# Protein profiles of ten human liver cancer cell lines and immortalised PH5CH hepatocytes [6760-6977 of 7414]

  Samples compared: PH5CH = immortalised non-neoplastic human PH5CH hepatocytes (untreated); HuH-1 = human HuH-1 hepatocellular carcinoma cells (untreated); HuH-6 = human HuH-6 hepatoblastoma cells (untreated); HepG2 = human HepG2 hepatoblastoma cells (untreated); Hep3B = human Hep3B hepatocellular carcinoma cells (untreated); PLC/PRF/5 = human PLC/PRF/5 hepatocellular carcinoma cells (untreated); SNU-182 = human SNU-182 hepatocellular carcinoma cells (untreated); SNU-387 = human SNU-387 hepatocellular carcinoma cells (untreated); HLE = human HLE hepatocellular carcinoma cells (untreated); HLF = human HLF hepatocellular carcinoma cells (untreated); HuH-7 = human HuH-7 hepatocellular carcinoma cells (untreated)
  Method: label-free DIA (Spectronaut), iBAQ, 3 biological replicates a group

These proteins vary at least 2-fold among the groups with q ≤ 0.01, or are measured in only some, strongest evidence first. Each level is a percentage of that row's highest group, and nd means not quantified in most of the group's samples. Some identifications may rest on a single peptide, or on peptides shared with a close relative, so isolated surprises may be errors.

| gene | PH5CH | HuH-1 | HuH-6 | HepG2 | Hep3B | PLC/PRF/5 | SNU-182 | SNU-387 | HLE | HLF | HuH-7 |
| --- | --- | --- | --- | --- | --- | --- | --- | --- | --- | --- | --- |
| SNX2 | 37 | 44 | 65 | 50 | 37 | 54 | 59 | 84 | 100 | 59 | 57 |
| ASH2L | 78 | 55 | 64 | 90 | 83 | 51 | 73 | 48 | 65 | 59 | 100 |
| TCF20 | 75 | 49 | 100 | 66 | 78 | 37 | 26 | 21 | 36 | 40 | 39 |
| CNOT8 | 46 | 69 | 76 | 29 | 54 | 54 | 100 | 40 | 69 | 62 | 88 |
| ARNT | 50 | 86 | 45 | 48 | 91 | 93 | 51 | 34 | 71 | 100 | 36 |
| ADAT3 | 33 | 49 | 34 | 67 | 100 | 46 | nd | nd | 70 | 62 | 95 |
| SUGP2 | 35 | 25 | 28 | 31 | 52 | 41 | 45 | 41 | 38 | 40 | 100 |
| TMX2 | 25 | 39 | 48 | 36 | 29 | 59 | 31 | 18 | 41 | 36 | 100 |
| HMGB1 | 93 | 64 | 49 | 83 | 54 | 77 | 100 | 68 | 72 | 71 | 78 |
| ELOA | 51 | 57 | 100 | 81 | 38 | 52 | 67 | 50 | 65 | 73 | nd |
| FAM114A2 | 65 | 40 | 45 | 34 | 45 | 68 | 69 | 93 | 100 | 56 | 47 |
| RAD51D | 67 | 100 | 68 | 19 | 28 | 58 | nd | nd | 32 | 43 | nd |
| ZCRB1 | 53 | 51 | 29 | 49 | 44 | 82 | 57 | 48 | 100 | 63 | 68 |
| COQ7 | 80 | 91 | 77 | 100 | 81 | 93 | 70 | 94 | 68 | 66 | 42 |
| RB1CC1 | 95 | 48 | 72 | 33 | 46 | 42 | 100 | 53 | 51 | 51 | 38 |
| EFHD1 | 100 | nd | 42 | nd | 12 | nd | 24 | nd | nd | nd | 15 |
| RINT1 | 41 | 79 | 69 | 77 | 38 | 53 | 100 | 73 | 82 | 72 | 98 |
| USP34 | 46 | 49 | 63 | 100 | 66 | 69 | 41 | 37 | 56 | 76 | 42 |
| ASDURF | 79 | 100 | 68 | 60 | 47 | 94 | 52 | 31 | 55 | 71 | 61 |
| SRPX | nd | nd | 100 | nd | nd | nd | nd | 37 | nd | nd | nd |
| KLHL4 | nd | nd | nd | nd | nd | nd | nd | 75 | 100 | 36 | nd |
| LYRM7 | 55 | 99 | 45 | 77 | 50 | 100 | 95 | 56 | 69 | 79 | 57 |
| MICU1 | 95 | 100 | 36 | 57 | 76 | 52 | 44 | 42 | 63 | 36 | 61 |
| NOLC1 | 100 | 90 | 62 | 68 | 40 | 63 | 38 | 46 | 94 | 85 | 54 |
| GPAT4 | 81 | 68 | 69 | 39 | 44 | 100 | 44 | 27 | 46 | 50 | 91 |
| CNOT11 | 64 | 67 | 72 | 72 | 88 | 59 | 53 | 45 | 58 | 49 | 100 |
| CA5B | 21 | 17 | nd | nd | 29 | 67 | 49 | nd | nd | nd | 100 |
| ZFP36L1 | 52 | 53 | 73 | 43 | 55 | 36 | 75 | 100 | 47 | 44 | 38 |
| PCBP4 | 55 | nd | 44 | 30 | 100 | nd | 83 | nd | nd | nd | 67 |
| RBM12B | 58 | 78 | 44 | 45 | 45 | 45 | 100 | 30 | 62 | 74 | 49 |
| CLOCK | 81 | 48 | nd | nd | 47 | 21 | 54 | 17 | 100 | 68 | nd |
| FZD2 | 77 | nd | nd | nd | nd | nd | 36 | nd | 60 | 100 | nd |
| TUSC2 | 50 | 71 | 78 | 35 | 61 | 44 | 83 | 22 | 100 | 46 | 66 |
| UBTD2 | 30 | 26 | 33 | 31 | 48 | 27 | 66 | 72 | 58 | 35 | 100 |
| TRAPPC11 | 87 | 88 | 49 | 67 | 42 | 62 | 38 | 60 | 75 | 100 | 47 |
| PIK3CB | 36 | 94 | 57 | 69 | 51 | 100 | 34 | 31 | 30 | 38 | 50 |
| LRP4 | nd | 100 | 25 | 34 | nd | nd | nd | nd | nd | nd | nd |
| SLC49A4 | 52 | nd | 100 | 31 | nd | 50 | 66 | 43 | nd | nd | 49 |
| FUS | 100 | 72 | 71 | 77 | 97 | 49 | 84 | 66 | 70 | 69 | 67 |
| CACNB3 | 97 | nd | 32 | nd | nd | 26 | 38 | nd | 100 | 58 | nd |
| EIF4A1 | 84 | 100 | 82 | 60 | 80 | 61 | 49 | 43 | 60 | 95 | 79 |
| BOD1 | 82 | 50 | 69 | 70 | 68 | 52 | 100 | 44 | 74 | 91 | 78 |
| SLC39A3 | nd | 100 | nd | 35 | nd | 59 | nd | nd | nd | 40 | nd |
| STN1 | nd | 29 | 85 | 70 | 46 | 33 | nd | 62 | 69 | 100 | 30 |
| GLRX5 | 63 | 27 | 35 | 83 | 57 | 58 | 77 | 100 | 79 | 30 | 77 |
| TOMM22 | 55 | 80 | 79 | 100 | 98 | 70 | 56 | 50 | 66 | 70 | 72 |
| SNAPC4 | 80 | 44 | 89 | 36 | 79 | nd | 42 | nd | 58 | 56 | 100 |
| C2orf76 | 26 | nd | 22 | nd | 23 | 93 | 100 | 34 | 43 | 77 | 59 |
| KAT7 | 75 | 97 | 100 | 85 | 77 | 70 | 50 | 37 | 61 | 100 | 65 |
| KCT2 | 77 | 55 | 59 | 82 | 19 | 42 | 42 | 95 | 85 | 44 | 100 |
| UFD1 | 58 | 44 | 40 | 42 | 83 | 63 | 55 | 76 | 100 | 49 | 34 |
| F8A1 | 83 | 33 | 52 | 56 | 74 | 74 | 53 | 39 | 79 | 72 | 100 |
| SPAG7 | 69 | 69 | 82 | 63 | 70 | 61 | 44 | 49 | 52 | 75 | 100 |
| STIP1 | 100 | 56 | 68 | 57 | 95 | 53 | 43 | 46 | 91 | 62 | 56 |
| ANAPC1 | 49 | 49 | 62 | 54 | 52 | 100 | 47 | 49 | 39 | 49 | 53 |
| CDYL | 49 | 48 | 47 | 65 | 44 | 26 | 100 | 29 | 80 | 74 | 18 |
| MAEA | 51 | 31 | 50 | 57 | 48 | 54 | 37 | 23 | 54 | 100 | 39 |
| RGP1 | 41 | 22 | 50 | 58 | 60 | 69 | 100 | 70 | 30 | 38 | 75 |
| TSPAN15 | 69 | 26 | 33 | nd | nd | 43 | nd | 100 | nd | nd | nd |
| UBXN2B | 73 | nd | 19 | 32 | nd | 24 | 27 | 49 | 100 | 37 | 70 |
| SAP30 | 53 | 100 | 62 | 73 | 30 | 93 | nd | 19 | 63 | 84 | 74 |
| ALKBH4 | 79 | 42 | 52 | 46 | 90 | 69 | 100 | 49 | 61 | 40 | 65 |
| RAB29 | 48 | 53 | 41 | 38 | 43 | 100 | 27 | nd | 33 | 48 | 44 |
| NDUFA1 | nd | 49 | 39 | 100 | nd | 47 | 13 | nd | nd | 27 | nd |
| TCF12 | 100 | 63 | 59 | 43 | 73 | 48 | 34 | 28 | 71 | 49 | 62 |
| NME3 | 25 | 56 | nd | 16 | 36 | 48 | 48 | 99 | 17 | 100 | 36 |
| ENSA | 78 | 63 | 55 | 41 | 100 | 48 | 53 | 19 | 55 | 78 | 40 |
| RBM7 | 64 | 68 | 70 | 74 | 59 | 74 | 68 | 86 | 100 | 90 | 44 |
| VTI1A | 83 | 48 | 46 | 86 | 31 | 58 | 60 | 100 | 32 | 55 | 67 |
| BICRA | 57 | 46 | 37 | 23 | 100 | nd | 50 | 20 | nd | nd | 33 |
| DIP2A | 87 | 44 | 53 | 66 | 81 | 52 | 100 | 58 | 65 | 54 | 49 |
| FBRS | 82 | 30 | 24 | 57 | 45 | 43 | 100 | 28 | 52 | 63 | 23 |
| XXYLT1 | 64 | 26 | 54 | 75 | 96 | 88 | 100 | 30 | 25 | 42 | 30 |
| VRK2 | 37 | 47 | 100 | 51 | 75 | 75 | 74 | 64 | 73 | 52 | 67 |
| CHTOP | 51 | 26 | 18 | 33 | 51 | 100 | 99 | 41 | 46 | 56 | 38 |
| ZNHIT6 | 60 | 36 | 75 | 67 | 30 | 48 | 61 | 50 | 100 | 64 | 56 |
| SNAP25 | nd | nd | nd | nd | 100 | 29 | 29 | 33 | nd | nd | 17 |
| TCEA1 | 100 | 73 | 75 | 93 | 70 | 43 | 59 | 54 | 94 | 63 | 73 |
| COL10A1 | 33 | nd | nd | nd | 29 | nd | nd | 100 | nd | nd | nd |
| MPDU1 | 47 | 100 | 60 | 62 | 72 | 56 | 46 | 50 | 33 | 56 | 53 |
| PIK3R4 | 79 | 60 | 68 | 67 | 73 | 71 | 79 | 100 | 48 | 56 | 56 |
| TXNL4A | 44 | 23 | 47 | 100 | 48 | 64 | 37 | 27 | 48 | 99 | 39 |
| GOSR2 | 39 | 50 | 73 | 39 | 78 | 58 | 59 | 100 | 70 | 46 | 56 |
| GPN2 | 45 | 39 | 67 | 32 | 28 | nd | 48 | 50 | 100 | 94 | 32 |
| CIZ1 | 100 | 73 | 51 | 58 | 39 | 28 | 56 | 63 | 59 | 45 | 71 |
| TFIP11 | 63 | 96 | 72 | 80 | 96 | 100 | 62 | 44 | 64 | 89 | 60 |
| IPO13 | 41 | 67 | 43 | 34 | 63 | 42 | 67 | 100 | 82 | 79 | 47 |
| POM121C | 100 | 80 | 87 | 70 | 89 | 52 | 91 | 77 | 49 | 51 | 70 |
| PEAK1 | 89 | 68 | 41 | 21 | 61 | 44 | 100 | 94 | 74 | 58 | 48 |
| ZYG11B | 78 | 69 | 45 | 48 | 48 | 70 | 100 | 40 | 89 | 95 | 61 |
| MADD | 36 | 46 | 30 | 100 | 63 | 58 | 39 | 46 | 60 | 87 | 40 |
| SPTY2D1 | 57 | 100 | 82 | 63 | 46 | 69 | 60 | 49 | 60 | 50 | 60 |
| MEX3C | 56 | 21 | 41 | 71 | 71 | nd | 62 | 58 | 100 | 99 | 73 |
| LGALS7 | nd | 36 | 100 | 48 | nd | nd | nd | nd | nd | nd | nd |
| BCAT2 | 29 | 100 | nd | nd | 57 | 60 | 83 | 96 | 10 | 70 | 27 |
| SMIM28 | nd | 100 | 97 | 75 | nd | nd | nd | nd | 100 | nd | 22 |
| MED26 | 100 | 45 | 66 | 43 | 59 | 37 | 33 | 39 | 26 | 21 | 70 |
| IRF3 | 54 | 61 | 52 | 53 | 100 | 66 | 55 | 62 | 50 | 60 | 40 |
| TCEA2 | 85 | 81 | 81 | 100 | 66 | 40 | 87 | 39 | 86 | 69 | 61 |
| CIR1 | 73 | 88 | 100 | 87 | 54 | 76 | 89 | 79 | 36 | 50 | 85 |
| SNED1 | 30 | 100 | 95 | 77 | 49 | 100 | 71 | 43 | 52 | 68 | 60 |
| GTF3C4 | 100 | 80 | 94 | 85 | 78 | 62 | 67 | 40 | 69 | 67 | 90 |
| HTT | 74 | 31 | 61 | 82 | 95 | 97 | 53 | 41 | 50 | 56 | 100 |
| CERS2 | 34 | 100 | 83 | 44 | 73 | 66 | 45 | 41 | 39 | 71 | 77 |
| NCSTN | 67 | 41 | 63 | 56 | 74 | 100 | 43 | 62 | 64 | 52 | 54 |
| SNX4 | 31 | 70 | 52 | 46 | 63 | 50 | 90 | 100 | 29 | 31 | 68 |
| CMC1 | 30 | 49 | 70 | 100 | 46 | 49 | 57 | 89 | 69 | 34 | 51 |
| POLI | nd | nd | 100 | nd | nd | nd | nd | 52 | 19 | 47 | nd |
| WIPF3 | nd | nd | 100 | nd | nd | 35 | 21 | nd | nd | nd | 46 |
| AAGAB | 56 | 71 | 62 | 41 | 88 | 76 | 100 | 30 | 50 | 62 | 54 |
| VPS33A | 58 | 46 | 72 | 56 | 64 | 75 | 100 | 55 | 65 | 84 | 49 |
| GREB1L | nd | nd | 79 | nd | nd | nd | 25 | nd | nd | nd | 100 |
| PSEN1 | 47 | 47 | 80 | 56 | 46 | 100 | 59 | 33 | 43 | 42 | 55 |
| CHN1 | 50 | nd | nd | nd | nd | 20 | 33 | 100 | 57 | 33 | 44 |
| PLEKHG1 | nd | nd | 30 | nd | 83 | nd | 64 | nd | nd | nd | 100 |
| DYRK1A | 74 | 51 | 75 | 38 | 93 | 100 | 68 | 29 | 42 | 83 | 38 |
| CARD6 | 21 | 100 | nd | nd | nd | nd | nd | 38 | nd | nd | nd |
| CBY1 | 81 | nd | 38 | 23 | 42 | nd | 44 | nd | 100 | 87 | nd |
| AGTR1 | nd | 41 | nd | nd | 100 | 84 | nd | nd | nd | nd | 30 |
| DNM3 | 56 | 52 | 41 | 47 | 100 | 78 | 48 | 58 | 43 | 25 | 98 |
| ATG4A | 53 | 44 | 41 | 28 | 73 | 89 | 100 | 66 | 60 | 34 | 58 |
| HAX1 | 53 | 98 | 46 | 67 | 61 | 97 | 100 | 55 | 54 | 47 | 58 |
| C1D | 72 | 72 | 64 | 76 | 100 | 48 | 60 | 48 | 72 | 73 | 76 |
| EEF1A2 | 56 | 84 | 57 | 52 | 53 | 94 | 100 | 39 | 82 | 51 | 53 |
| CYP2C8 | 35 | 100 | 44 | 37 | 36 | 94 | 42 | 36 | 45 | 26 | 70 |
| RBM22 | 86 | 75 | 54 | 59 | 71 | 45 | 72 | 72 | 100 | 80 | 65 |
| CRPPA | 45 | nd | 19 | nd | 44 | nd | nd | nd | nd | nd | 100 |
| CC2D1B | 34 | 71 | 56 | 22 | 46 | 43 | 44 | 100 | 69 | 58 | 32 |
| PET117 | 40 | 27 | 98 | 100 | 40 | 28 | 85 | nd | 38 | 34 | 49 |
| TIAM2 | nd | nd | nd | nd | 31 | nd | 100 | nd | nd | nd | nd |
| CHCHD4 | 62 | 72 | 37 | 58 | 92 | 35 | 64 | 100 | 69 | 31 | 69 |
| C2orf69 | 72 | 64 | 76 | 62 | 29 | 100 | 77 | 55 | 64 | 91 | 91 |
| RWDD1 | 42 | 93 | 58 | 63 | 40 | 60 | 46 | 100 | 85 | 65 | 90 |
| TAF12 | 50 | 100 | 88 | 63 | 69 | 48 | 19 | 25 | 60 | 69 | 67 |
| RPL30 | 80 | 100 | 95 | 79 | 70 | 91 | 90 | 44 | 84 | 91 | 60 |
| FAM168A | 62 | 33 | 32 | 40 | 54 | 32 | 84 | 92 | 100 | 64 | 56 |
| SAP18 | 74 | 77 | 56 | 100 | 69 | 61 | 59 | 46 | 54 | 53 | 70 |
| MAPK1IP1L | 86 | 60 | nd | 25 | 53 | nd | 54 | 100 | 78 | 53 | 84 |
| MPP2 | 78 | 91 | 64 | 35 | 100 | 48 | 93 | 36 | 40 | 50 | 97 |
| ACSM2B | 27 | 73 | 34 | 100 | 26 | 27 | 26 | 25 | 29 | 35 | 30 |
| ANAPC10 | 100 | 44 | 76 | 61 | 54 | 93 | 84 | 61 | 88 | 100 | 52 |
| GTF2H1 | 54 | 67 | 80 | 63 | 100 | 64 | 72 | 38 | 53 | 78 | 42 |
| CLIP2 | 39 | 80 | 33 | 48 | 66 | 95 | 41 | 100 | 36 | 32 | 99 |
| TGFBRAP1 | 27 | 48 | 46 | 100 | 34 | 88 | 52 | 39 | 44 | 53 | 24 |
| LSM8 | 100 | 40 | 41 | 45 | 92 | 35 | 79 | 97 | 63 | 42 | 62 |
| SRFBP1 | 37 | 54 | 42 | 38 | 37 | 37 | 84 | 45 | 100 | 52 | 37 |
| FAM219B | 29 | nd | nd | 68 | 100 | 51 | 71 | 98 | 93 | 85 | 89 |
| ARHGAP35 | 43 | 67 | 45 | 49 | 90 | 63 | 51 | 36 | 65 | 100 | 63 |
| TCOF1 | 100 | 59 | 69 | 61 | 40 | 36 | 90 | 56 | 96 | 51 | 63 |
| GATAD1 | 57 | 46 | 57 | 29 | 39 | 40 | 100 | 67 | 70 | 100 | 29 |
| SLC30A1 | 55 | 57 | 96 | 100 | 34 | 79 | 63 | 58 | 60 | 75 | 55 |
| ZFAND3 | 87 | nd | 34 | 52 | 84 | 51 | 26 | 76 | 99 | 100 | 65 |
| SLFN14 | 32 | 64 | 50 | 49 | 71 | 100 | 20 | 28 | 44 | 43 | 66 |
| METAP1D | nd | 42 | 20 | 100 | 28 | nd | nd | nd | nd | 46 | nd |
| ITIH5 | nd | nd | nd | 100 | nd | 23 | nd | nd | nd | nd | nd |
| RAB35 | 54 | 100 | 59 | 55 | 49 | 63 | 44 | 89 | 44 | 60 | 35 |
| GMPPA | 61 | 91 | 80 | 64 | 50 | 100 | 45 | 75 | 66 | 79 | 84 |
| DCTN5 | 72 | 47 | 47 | 59 | 72 | 54 | 43 | 100 | 77 | 58 | 58 |
| NCL | 63 | 44 | 68 | 100 | 59 | 45 | 54 | 48 | 47 | 77 | 56 |
| SAFB | 59 | 81 | 74 | 82 | 88 | 66 | 50 | 58 | 61 | 59 | 100 |
| HSP90AA5P | nd | 16 | 38 | 14 | nd | 29 | 100 | nd | nd | 31 | nd |
| MRPL57 | 29 | 90 | 71 | 100 | 64 | 53 | 34 | 41 | 57 | 49 | 54 |
| STAG2 | 100 | 48 | 34 | 35 | 80 | 25 | 62 | 22 | 32 | 32 | 20 |
| PIBF1 | 51 | 53 | 45 | 40 | 23 | 100 | 41 | 66 | 66 | 85 | 95 |
| FDX1 | 38 | 50 | 100 | 59 | 31 | 51 | 29 | 49 | 59 | 32 | 33 |
| ZNF687 | 61 | 65 | 64 | 70 | 100 | 45 | 55 | 42 | 59 | 48 | 49 |
| RPE | 65 | 47 | 29 | 47 | 100 | 50 | 61 | 84 | 62 | 33 | 61 |
| PAM16 | 86 | 84 | 81 | 100 | 87 | 39 | 71 | 54 | 61 | 51 | 55 |
| CLASP1 | 79 | 40 | 47 | 60 | 79 | 80 | 100 | 65 | 40 | 36 | 62 |
| ILRUN | 71 | 95 | 49 | 65 | 80 | 70 | 89 | 65 | 100 | 94 | 38 |
| CHUK | 61 | 100 | 19 | 36 | 47 | 72 | 48 | 55 | 61 | 55 | 52 |
| PRR12 | 74 | 69 | 39 | 60 | 100 | 70 | 93 | 40 | 73 | 86 | 82 |
| SIKE1 | 98 | nd | 35 | 25 | 43 | nd | 93 | 100 | 96 | 39 | 39 |
| PROC | nd | nd | nd | 100 | nd | nd | nd | nd | nd | nd | 27 |
| MTNAP1 | 83 | 57 | 38 | 94 | 88 | 57 | 100 | 44 | 83 | 65 | 83 |
| GRB2 | 78 | 79 | 46 | 70 | 72 | 100 | 86 | 83 | 59 | 74 | 85 |
| WASL | 67 | 67 | 46 | 36 | 78 | 100 | 57 | 59 | 53 | 36 | 86 |
| MRPL21 | 59 | 80 | 69 | 100 | 67 | 62 | 54 | 45 | 48 | 58 | 47 |
| SUCLG2 | 48 | 94 | 81 | 100 | 85 | 78 | 73 | 98 | 73 | 41 | 53 |
| NCR3LG1 | nd | nd | 54 | 100 | nd | 29 | nd | nd | nd | nd | nd |
| COX5A | 85 | 53 | 20 | 29 | 59 | 28 | 53 | 100 | 58 | 19 | 71 |
| TASOR2 | 100 | 95 | 42 | 60 | 71 | 31 | 58 | 72 | 64 | 45 | 87 |
| KCMF1 | 51 | 40 | 52 | 47 | 33 | 56 | 48 | 59 | 84 | 100 | 47 |
| ITSN2 | 42 | 43 | 100 | 40 | 26 | 62 | 90 | 64 | 55 | 53 | 47 |
| ANAPC16 | 77 | 37 | 67 | 35 | 57 | 28 | 37 | 100 | 94 | 52 | 55 |
| UCK1 | 80 | 53 | 100 | 27 | 78 | 50 | 59 | nd | 74 | 81 | 78 |
| SELENON | 32 | 24 | 94 | 32 | 30 | 55 | 100 | 98 | 46 | 37 | 46 |
| FAU | 75 | 61 | 87 | 100 | 93 | 68 | 69 | 55 | 42 | 47 | 92 |
| DNASE1L1 | nd | nd | nd | nd | nd | 100 | nd | nd | 28 | 22 | nd |
| VIPAS39 | 40 | 50 | 57 | 78 | 64 | 65 | 100 | 87 | 47 | 38 | 55 |
| THOC2 | 44 | 100 | 68 | 77 | 63 | 65 | 58 | 70 | 60 | 77 | 56 |
| ATP6V1C1 | 100 | 91 | 64 | 59 | 98 | 65 | 48 | 54 | 86 | 66 | 90 |
| TMEM30A | 47 | 47 | 45 | 41 | 64 | 60 | 59 | 100 | 71 | 46 | 67 |
| MRE11 | 52 | 89 | 81 | 72 | 51 | 88 | 100 | 67 | 96 | 63 | 48 |
| WDR18 | 79 | 82 | 72 | 70 | 100 | 48 | 50 | 64 | 66 | 75 | 63 |
| NDUFAF4 | 48 | 76 | 63 | 62 | 100 | 75 | 44 | 53 | 78 | 54 | 62 |
| NAT14 | 23 | 43 | 57 | 56 | 78 | 95 | 100 | 22 | 52 | 89 | 59 |
| SCAF11 | 100 | 82 | 84 | 55 | 51 | 78 | 47 | 59 | 75 | 69 | 80 |
| GGA3 | 61 | 48 | 52 | 62 | 100 | 59 | 74 | 72 | 51 | 51 | 82 |
| SALL2 | 54 | nd | 40 | 20 | 68 | 21 | 100 | 80 | 62 | nd | 71 |
| FKBPL | 23 | 53 | 66 | 33 | 82 | 60 | 54 | 24 | 100 | 61 | 36 |
| GGNBP2 | 22 | 100 | 82 | 46 | 40 | 78 | nd | nd | 30 | 37 | 48 |
| PPP1CC | 64 | 79 | 74 | 69 | 60 | 88 | 82 | 36 | 83 | 100 | 58 |
| AP4M1 | 78 | 87 | 66 | 48 | 86 | 100 | 82 | 86 | 88 | 83 | 36 |
| RPP14 | 57 | 100 | 63 | 44 | 38 | 39 | 38 | 39 | 77 | 33 | 26 |
| SIN3B | 100 | 41 | 41 | 60 | 41 | 26 | 61 | 56 | 38 | 47 | 48 |
| MAN2B2 | 42 | 28 | 72 | 69 | 61 | 99 | 100 | 70 | 51 | 64 | 95 |
| HAUS5 | 62 | 48 | 55 | 40 | 68 | 42 | 53 | 63 | 60 | 67 | 100 |
| PRELID1 | 40 | 93 | 91 | 75 | 67 | 100 | 71 | 22 | 85 | 69 | 72 |
| CDC16 | 39 | 71 | 72 | 35 | 65 | 100 | 69 | 77 | 40 | 47 | 45 |
| CUL9 | nd | nd | nd | nd | 20 | nd | nd | 100 | nd | nd | nd |
| FOXL2 | 33 | nd | nd | nd | nd | nd | 100 | nd | nd | nd | nd |
| KDM3B | 67 | 64 | 66 | 53 | 74 | 43 | 58 | 50 | 100 | 79 | 68 |
| GBP7 | 64 | nd | nd | 21 | nd | nd | nd | 100 | nd | nd | nd |
| FGFRL1 | 31 | 39 | nd | 73 | 70 | nd | 100 | nd | 33 | nd | 85 |
| C4orf36 | 40 | 31 | 44 | 100 | 51 | 57 | 79 | 50 | 56 | 79 | 41 |
| RBM26 | 86 | 64 | 83 | 80 | 70 | 99 | 75 | 100 | 37 | 66 | 99 |
| SH2D5 | 62 | nd | 25 | nd | 63 | 24 | nd | nd | 100 | 47 | nd |